Serum metabolites of diabetic and healthy pet dogs, fasted and fed (reversed-phase LC-MS, positive mode)

Serum was collected from pet dogs with naturally occurring diabetes mellitus and from healthy dogs, matched by breed where possible, either after fasting or after a meal. Canine diabetes usually involves insulin deficiency and is studied as a possible natural model of human type 1 diabetes. The diabetic dogs may have been receiving insulin or other medications.

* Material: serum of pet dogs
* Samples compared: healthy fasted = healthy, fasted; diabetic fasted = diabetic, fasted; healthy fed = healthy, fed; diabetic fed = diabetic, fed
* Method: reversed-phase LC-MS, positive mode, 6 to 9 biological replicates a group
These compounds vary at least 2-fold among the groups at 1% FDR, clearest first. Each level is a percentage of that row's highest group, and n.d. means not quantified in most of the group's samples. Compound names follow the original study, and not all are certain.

* 6-Deoxyhexose: healthy fasted = 100, diabetic fasted = 9, healthy fed = 79, diabetic fed = 8
* 5-Hydroxymethylfurfural: healthy fasted = 31, diabetic fasted = 100, healthy fed = 27, diabetic fed = 89
* 5-Hydroxylysine: healthy fasted = 19, diabetic fasted = 22, healthy fed = 100, diabetic fed = 92
* Hexose: healthy fasted = 37, diabetic fasted = 100, healthy fed = 32, diabetic fed = 88
* Glucosamine or Mannosamine: healthy fasted = 39, diabetic fasted = 100, healthy fed = 31, diabetic fed = 83
* Lactic acid: healthy fasted = 36, diabetic fasted = 100, healthy fed = 31, diabetic fed = 94
* 5-Aminolevulinic acid or 4-Hydroxyproline: healthy fasted = 21, diabetic fasted = 12, healthy fed = 58, diabetic fed = 100
* UMP: healthy fasted = 59, diabetic fasted = 15, healthy fed = 100, diabetic fed = 56
* Hexitol: healthy fasted = 25, diabetic fasted = 60, healthy fed = 30, diabetic fed = 100
* Creatine: healthy fasted = 22, diabetic fasted = 100, healthy fed = 24, diabetic fed = 50
* GABA or 2-Aminoisobutyric acid or 3-Aminoisobutyric acid: healthy fasted = 42, diabetic fasted = 100, healthy fed = 46, diabetic fed = 71
* CAR 3:0: healthy fasted = 34, diabetic fasted = 72, healthy fed = 68, diabetic fed = 100
* Kynurenine: healthy fasted = 77, diabetic fasted = 45, healthy fed = 100, diabetic fed = 79
* Proline: healthy fasted = 70, diabetic fasted = 46, healthy fed = 100, diabetic fed = 72

Hexose is roughly two and a half to three times higher in diabetic dogs whether fasted or fed. Hexitol and 5-hydroxymethylfurfural, a breakdown product of sugars, rise alongside it, which fits hyperglycaemia and polyol formation. A feature annotated as a 6-deoxyhexose behaves in the opposite way and falls to about a tenth of the healthy level in diabetic dogs in both feeding states.